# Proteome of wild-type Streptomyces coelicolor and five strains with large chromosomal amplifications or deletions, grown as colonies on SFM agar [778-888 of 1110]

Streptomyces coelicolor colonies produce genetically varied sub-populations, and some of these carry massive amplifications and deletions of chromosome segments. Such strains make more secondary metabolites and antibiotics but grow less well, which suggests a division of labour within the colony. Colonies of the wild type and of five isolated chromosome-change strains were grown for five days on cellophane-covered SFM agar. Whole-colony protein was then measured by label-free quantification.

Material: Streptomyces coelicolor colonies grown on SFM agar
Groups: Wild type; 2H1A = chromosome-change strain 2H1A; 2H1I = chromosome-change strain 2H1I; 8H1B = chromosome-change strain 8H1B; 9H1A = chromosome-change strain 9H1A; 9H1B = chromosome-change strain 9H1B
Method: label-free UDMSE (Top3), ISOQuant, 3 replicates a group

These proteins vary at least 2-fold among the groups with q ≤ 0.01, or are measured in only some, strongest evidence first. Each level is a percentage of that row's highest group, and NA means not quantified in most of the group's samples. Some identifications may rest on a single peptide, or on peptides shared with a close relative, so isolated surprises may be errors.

SCO3089 – ABC transporter ATP-binding protein	Wild type = 32, 2H1A = 55, 2H1I = 100, 8H1B = 50, 9H1A = 86, 9H1B = 42
SCO2447 – Trypsin-co-occurring domain-containing protein	Wild type = 100, 2H1A = 75, 2H1I = 62, 8H1B = 58, 9H1A = 50, 9H1B = 61
SCO2270 – Membrane protein	Wild type = 49, 2H1A = 100, 2H1I = 54, 8H1B = 80, 9H1A = 40, 9H1B = 94
SCO3291 – Regulatory protein	Wild type = 71, 2H1A = 100, 2H1I = 38, 8H1B = 75, 9H1A = NA, 9H1B = 89
SCO3353 – Uncharacterized protein	Wild type = 52, 2H1A = 97, 2H1I = 30, 8H1B = 96, 9H1A = 29, 9H1B = 100
glmM – Phosphoglucosamine mutase	Wild type = 38, 2H1A = 45, 2H1I = 84, 8H1B = 42, 9H1A = 100, 9H1B = 47
SCO6797	Wild type = 100, 2H1A = 72, 2H1I = NA, 8H1B = 39, 9H1A = NA, 9H1B = 43
pglY – ATPase PglY	Wild type = 100, 2H1A = 54, 2H1I = 47, 8H1B = 50, 9H1A = 43, 9H1B = 44
SCO1906 – Secreted protein	Wild type = 40, 2H1A = 51, 2H1I = 100, 8H1B = 67, 9H1A = 78, 9H1B = 59
SCO2999 – Uncharacterized protein	Wild type = 45, 2H1A = 100, 2H1I = 88, 8H1B = 75, 9H1A = 99, 9H1B = 75
SCO2363 – ATP/GTP-binding protein	Wild type = 28, 2H1A = 64, 2H1I = 53, 8H1B = 79, 9H1A = 100, 9H1B = 79
SCO4251 – Secreted protein	Wild type = 61, 2H1A = 100, 2H1I = 31, 8H1B = 31, 9H1A = 35, 9H1B = 26
SCO1728 – GntR-family transcriptional regulator	Wild type = 78, 2H1A = 72, 2H1I = 100, 8H1B = 56, 9H1A = 31, 9H1B = 76
SCO1013 – Mut-like protein	Wild type = 100, 2H1A = 44, 2H1I = 33, 8H1B = 77, 9H1A = 38, 9H1B = 68
SCO0871 – histidine kinase	Wild type = 100, 2H1A = 76, 2H1I = 39, 8H1B = 26, 9H1A = NA, 9H1B = 82
SCO6766 – Radical SAM core domain-containing protein	Wild type = 47, 2H1A = 47, 2H1I = 52, 8H1B = 56, 9H1A = 100, 9H1B = 61
aroK – Shikimate kinase	Wild type = 43, 2H1A = 50, 2H1I = 100, 8H1B = 66, 9H1A = 92, 9H1B = 81
SCO4768 – Two-component regulator	Wild type = 100, 2H1A = 45, 2H1I = NA, 8H1B = 55, 9H1A = NA, 9H1B = 55
SCO3899 – Myo-inositol-1-phosphate synthase GAPDH-like domain-containing protein	Wild type = 44, 2H1A = 67, 2H1I = 76, 8H1B = 71, 9H1A = 100, 9H1B = 74
SCO2380 – Beta-lactamase-related domain-containing protein	Wild type = 41, 2H1A = 56, 2H1I = 100, 8H1B = 55, 9H1A = 71, 9H1B = 54
SCO5185 – Peptidase	Wild type = 38, 2H1A = 63, 2H1I = 84, 8H1B = 37, 9H1A = 100, 9H1B = 46
SCO2348 – Secreted protein	Wild type = 100, 2H1A = 30, 2H1I = NA, 8H1B = NA, 9H1A = NA, 9H1B = NA
SCO1153 – Acyl-CoA thioesterase 2	Wild type = 100, 2H1A = 100, 2H1I = 48, 8H1B = 81, 9H1A = 47, 9H1B = 84
SCO6003 – DNA-binding protein	Wild type = 79, 2H1A = 68, 2H1I = 85, 8H1B = 84, 9H1A = 39, 9H1B = 100
SCO5318 – Putative polyketide beta-ketoacyl synthase 1	Wild type = 100, 2H1A = 26, 2H1I = NA, 8H1B = 27, 9H1A = NA, 9H1B = 35
SCO6416 – Oxidoreductase	Wild type = 100, 2H1A = 76, 2H1I = 34, 8H1B = 67, 9H1A = NA, 9H1B = 75
SCO3833 – Transcriptional regulator	Wild type = 50, 2H1A = 100, 2H1I = 27, 8H1B = 54, 9H1A = 39, 9H1B = 59
SCO3538 – Uncharacterized protein	Wild type = 100, 2H1A = 54, 2H1I = 32, 8H1B = 23, 9H1A = NA, 9H1B = 27
SCO7525 – Oxidoreductase	Wild type = 49, 2H1A = 99, 2H1I = 32, 8H1B = 64, 9H1A = 41, 9H1B = 100
SCO3675 – Conserved secreted protein	Wild type = NA, 2H1A = 43, 2H1I = 71, 8H1B = NA, 9H1A = 100, 9H1B = 34
SCO5076	Wild type = 39, 2H1A = 57, 2H1I = 46, 8H1B = 100, 9H1A = 46, 9H1B = 83
ngcE – Diacetylchitobiose binding protein NgcE	Wild type = 100, 2H1A = 92, 2H1I = 69, 8H1B = 97, 9H1A = 43, 9H1B = 91
SCO2954 – RNA polymerase sigma factor	Wild type = 51, 2H1A = 100, 2H1I = 60, 8H1B = 70, 9H1A = 43, 9H1B = 84
SCO6124 – Uncharacterized protein	Wild type = 35, 2H1A = 27, 2H1I = 73, 8H1B = 52, 9H1A = 100, 9H1B = 65
SCO0975	Wild type = 99, 2H1A = 91, 2H1I = 61, 8H1B = 92, 9H1A = 48, 9H1B = 100
SCO0169 – CBS domain-containing protein	Wild type = NA, 2H1A = NA, 2H1I = 100, 8H1B = 31, 9H1A = NA, 9H1B = 35
SCO2161 – Core domain-containing protein	Wild type = 54, 2H1A = 58, 2H1I = 100, 8H1B = 49, 9H1A = 77, 9H1B = 42
SCO1623 – FAD-binding FR-type domain-containing protein	Wild type = 94, 2H1A = 100, 2H1I = 73, 8H1B = 80, 9H1A = 35, 9H1B = 48
SCO3731	Wild type = 44, 2H1A = 45, 2H1I = 100, 8H1B = 47, 9H1A = 98, 9H1B = 56
SCO0682 – Uncharacterized protein	Wild type = 78, 2H1A = 100, 2H1I = 64, 8H1B = 73, 9H1A = 25, 9H1B = 41
SCO1773 – Alanine dehydrogenase	Wild type = 100, 2H1A = 51, 2H1I = 49, 8H1B = 38, 9H1A = 78, 9H1B = 44
SCO0748 – Hydrolase	Wild type = 35, 2H1A = 65, 2H1I = 100, 8H1B = 49, 9H1A = NA, 9H1B = 54
SCO7098 – Uncharacterized protein	Wild type = 92, 2H1A = 100, 2H1I = 39, 8H1B = 61, 9H1A = 40, 9H1B = 51
hisF – Imidazole glycerol phosphate synthase subunit HisF	Wild type = 100, 2H1A = 48, 2H1I = 57, 8H1B = 49, 9H1A = 65, 9H1B = 49
SCO5605 – Uncharacterized protein	Wild type = 100, 2H1A = 32, 2H1I = 34, 8H1B = 53, 9H1A = 34, 9H1B = 51
murE – UDP-N-acetylmuramoyl-L-alanyl-D-glutamate--2,6-diaminopimelate ligase	Wild type = 100, 2H1A = 63, 2H1I = 50, 8H1B = 63, 9H1A = 43, 9H1B = 70
SCO1798 – ABC transporter ATP-binding subunit	Wild type = 45, 2H1A = 70, 2H1I = 81, 8H1B = 59, 9H1A = 100, 9H1B = 59
SCO1964 – Export associated protein	Wild type = 87, 2H1A = 100, 2H1I = 62, 8H1B = 85, 9H1A = 44, 9H1B = 81
ectA – L-2,4-diaminobutyric acid acetyltransferase	Wild type = NA, 2H1A = 31, 2H1I = 44, 8H1B = NA, 9H1A = 100, 9H1B = NA
SCO2576	Wild type = 51, 2H1A = 30, 2H1I = 44, 8H1B = 29, 9H1A = 100, 9H1B = 29
SCO3844 – Secreted protein	Wild type = 100, 2H1A = 73, 2H1I = 45, 8H1B = 46, 9H1A = 41, 9H1B = 67
SCO1767 – DNA hydrolase	Wild type = 100, 2H1A = 86, 2H1I = 40, 8H1B = 82, 9H1A = 48, 9H1B = 66
SCO2469 – DnaG gene and flanking genes	Wild type = 70, 2H1A = 93, 2H1I = 63, 8H1B = 100, 9H1A = 50, 9H1B = 87
SCO2217 – Secreted protein	Wild type = 39, 2H1A = 100, 2H1I = 52, 8H1B = 54, 9H1A = 35, 9H1B = 53
SCO2491 – Oxidoreductase	Wild type = 71, 2H1A = 95, 2H1I = 65, 8H1B = 99, 9H1A = 40, 9H1B = 100
SCO5717 – CobQ/CobB/MinD/ParA nucleotide binding domain-containing protein	Wild type = 100, 2H1A = 68, 2H1I = 66, 8H1B = 40, 9H1A = 81, 9H1B = 42
SCO0396 – DUF4910 domain-containing protein	Wild type = 70, 2H1A = 100, 2H1I = 32, 8H1B = 57, 9H1A = 38, 9H1B = 65
SCO5110 – Lipoprotein	Wild type = 92, 2H1A = 82, 2H1I = 35, 8H1B = 100, 9H1A = 45, 9H1B = 86
SCO2204 – Winged helix DNA-binding domain-containing protein	Wild type = 70, 2H1A = 100, 2H1I = 56, 8H1B = 91, 9H1A = 48, 9H1B = 89
SCO0763 – Oxidoreductase	Wild type = 42, 2H1A = 70, 2H1I = 87, 8H1B = 53, 9H1A = 100, 9H1B = 48
SCO5195 – TerD domain-containing protein	Wild type = 76, 2H1A = 100, 2H1I = 84, 8H1B = 44, 9H1A = 66, 9H1B = 46
SCO1147 – ABC transporter transmembrane subunit	Wild type = 41, 2H1A = 57, 2H1I = 97, 8H1B = 53, 9H1A = 100, 9H1B = 38
thyX – Flavin-dependent thymidylate synthase	Wild type = 42, 2H1A = 44, 2H1I = 60, 8H1B = 44, 9H1A = 100, 9H1B = 47
glgB1 – 1,4-alpha-glucan branching enzyme GlgB 1	Wild type = 100, 2H1A = 95, 2H1I = 55, 8H1B = 74, 9H1A = 36, 9H1B = 56
SCO4167 – TetR-family transcriptional regulator	Wild type = 100, 2H1A = 91, 2H1I = 37, 8H1B = 82, 9H1A = NA, 9H1B = 92
SCO5112	Wild type = 100, 2H1A = 90, 2H1I = 36, 8H1B = 55, 9H1A = 35, 9H1B = 62
SCO0768 – Lipoprotein	Wild type = 100, 2H1A = 47, 2H1I = NA, 8H1B = 52, 9H1A = 28, 9H1B = 54
SCO2069 – Dienelactone hydrolase domain-containing protein	Wild type = 64, 2H1A = 100, 2H1I = 54, 8H1B = 85, 9H1A = 45, 9H1B = 88
hrdD – RNA polymerase principal sigma factor HrdD	Wild type = 33, 2H1A = 20, 2H1I = 88, 8H1B = 30, 9H1A = 100, 9H1B = 34
SCO1543 – Membrane protein	Wild type = 51, 2H1A = 68, 2H1I = 45, 8H1B = 91, 9H1A = 44, 9H1B = 100
SCO0586	Wild type = 100, 2H1A = 38, 2H1I = NA, 8H1B = 36, 9H1A = NA, 9H1B = 37
SCO4230 – Sensory transduction protein RegX3	Wild type = 67, 2H1A = 75, 2H1I = 41, 8H1B = 73, 9H1A = 48, 9H1B = 100
SCO4181 – GCVT N-terminal domain-containing protein	Wild type = 81, 2H1A = 76, 2H1I = 78, 8H1B = 99, 9H1A = 50, 9H1B = 100
SCO6412 – alanine--glyoxylate transaminase	Wild type = 80, 2H1A = 66, 2H1I = NA, 8H1B = 100, 9H1A = 30, 9H1B = 100
SCO5381 – Corrinoid adenosyltransferase	Wild type = 48, 2H1A = 48, 2H1I = 90, 8H1B = 66, 9H1A = 100, 9H1B = 72
SCO6380 – Uncharacterized protein	Wild type = NA, 2H1A = NA, 2H1I = 100, 8H1B = 28, 9H1A = NA, 9H1B = 32
SCO5828 – Transcriptional regulatory protein	Wild type = 36, 2H1A = 38, 2H1I = 100, 8H1B = 44, 9H1A = 91, 9H1B = 58
SCO3198 – Lactose phosphotransferase system repressor	Wild type = 49, 2H1A = 76, 2H1I = 48, 8H1B = 73, 9H1A = 29, 9H1B = 100
SCO1534 – DNA polymerase III	Wild type = 28, 2H1A = 46, 2H1I = NA, 8H1B = 100, 9H1A = NA, 9H1B = 73
SCO2338 – O-methyltransferase	Wild type = 100, 2H1A = 100, 2H1I = 58, 8H1B = 90, 9H1A = 49, 9H1B = 83
SCO4419 – Pyridoxamine 5'-phosphate oxidase N-terminal domain-containing protein	Wild type = 100, 2H1A = 57, 2H1I = 36, 8H1B = 73, 9H1A = 59, 9H1B = 77
SCO3977 – Protease (Putative secreted protein)	Wild type = 57, 2H1A = 56, 2H1I = 35, 8H1B = 100, 9H1A = 45, 9H1B = 94
SCO0329 – Esterase	Wild type = NA, 2H1A = 100, 2H1I = 27, 8H1B = 42, 9H1A = 45, 9H1B = 37
SCO3748	Wild type = 100, 2H1A = 45, 2H1I = 32, 8H1B = 53, 9H1A = 28, 9H1B = 37
SCO4860 – Secreted hydrolase	Wild type = 100, 2H1A = 90, 2H1I = NA, 8H1B = 42, 9H1A = NA, 9H1B = 49
SCO0584 – Cytochrome P450	Wild type = 100, 2H1A = 50, 2H1I = 41, 8H1B = 47, 9H1A = 40, 9H1B = 45
SCO2209 – Transcriptional regulator	Wild type = 71, 2H1A = 100, 2H1I = 66, 8H1B = 61, 9H1A = 36, 9H1B = 55
SCO1775 – Nudix hydrolase domain-containing protein	Wild type = 100, 2H1A = 85, 2H1I = 48, 8H1B = 84, 9H1A = 54, 9H1B = 94
SCO5725 – ESAT-6-like protein	Wild type = 80, 2H1A = 38, 2H1I = 58, 8H1B = 84, 9H1A = 92, 9H1B = 100
SCO2774	Wild type = 78, 2H1A = 56, 2H1I = 95, 8H1B = 54, 9H1A = 100, 9H1B = 49
hisB – Imidazoleglycerol-phosphate dehydratase	Wild type = 48, 2H1A = 43, 2H1I = 77, 8H1B = 36, 9H1A = 100, 9H1B = 43
SCO5241 – DAGKc domain-containing protein	Wild type = 100, 2H1A = 64, 2H1I = 82, 8H1B = 50, 9H1A = 70, 9H1B = 46
SCO5590 – Uncharacterized protein	Wild type = 55, 2H1A = 100, 2H1I = 26, 8H1B = 54, 9H1A = 19, 9H1B = 82
SCO6029 – Two-component regulator	Wild type = 100, 2H1A = 44, 2H1I = NA, 8H1B = 48, 9H1A = NA, 9H1B = 49
SCO1801 – Two component response regulator	Wild type = 36, 2H1A = 100, 2H1I = 68, 8H1B = 77, 9H1A = 70, 9H1B = 83
SCO2001 – Secreted protein	Wild type = 43, 2H1A = 85, 2H1I = 38, 8H1B = 99, 9H1A = NA, 9H1B = 100
SCO6312	Wild type = 100, 2H1A = 57, 2H1I = 55, 8H1B = 48, 9H1A = 61, 9H1B = 49
SCO4290 – Possible trehalose-phosphate synthase	Wild type = 100, 2H1A = 63, 2H1I = 38, 8H1B = 70, 9H1A = 35, 9H1B = 69
SCO1836	Wild type = 39, 2H1A = 100, 2H1I = 46, 8H1B = 72, 9H1A = 39, 9H1B = 65
SCO5082	Wild type = 37, 2H1A = 100, 2H1I = 81, 8H1B = 40, 9H1A = 64, 9H1B = 46
alc – Probable allantoicase	Wild type = 58, 2H1A = 82, 2H1I = 74, 8H1B = 50, 9H1A = 100, 9H1B = 47
SCO4828	Wild type = 100, 2H1A = 64, 2H1I = 40, 8H1B = 47, 9H1A = 50, 9H1B = 40
SCO0546	Wild type = 50, 2H1A = 74, 2H1I = 100, 8H1B = 92, 9H1A = 99, 9H1B = 79
SCO2365 – Tellurium resistance	Wild type = 100, 2H1A = 38, 2H1I = 43, 8H1B = 46, 9H1A = 30, 9H1B = 51
SCO0775 – Nitroreductase family deazaflavin-dependent oxidoreductase	Wild type = 72, 2H1A = 100, 2H1I = 31, 8H1B = 56, 9H1A = 59, 9H1B = 22
SCO5817 – DNA hydrolase with mutT domain	Wild type = 100, 2H1A = 57, 2H1I = 61, 8H1B = 46, 9H1A = 65, 9H1B = 49
SCO2397 – Oxidoreductase	Wild type = 100, 2H1A = NA, 2H1I = 33, 8H1B = 57, 9H1A = NA, 9H1B = 64
SCO2855 – SEC-C domain-containing protein	Wild type = 58, 2H1A = 64, 2H1I = 47, 8H1B = 78, 9H1A = 62, 9H1B = 100
SCO4165 – DUF1416 domain-containing protein	Wild type = 55, 2H1A = 62, 2H1I = 78, 8H1B = 50, 9H1A = 100, 9H1B = 49
SCO0934 – Integral membrane protein	Wild type = 49, 2H1A = 55, 2H1I = 37, 8H1B = 100, 9H1A = 37, 9H1B = 80
SCO6341 – Exonuclease	Wild type = 68, 2H1A = 100, 2H1I = 58, 8H1B = 79, 9H1A = 49, 9H1B = 84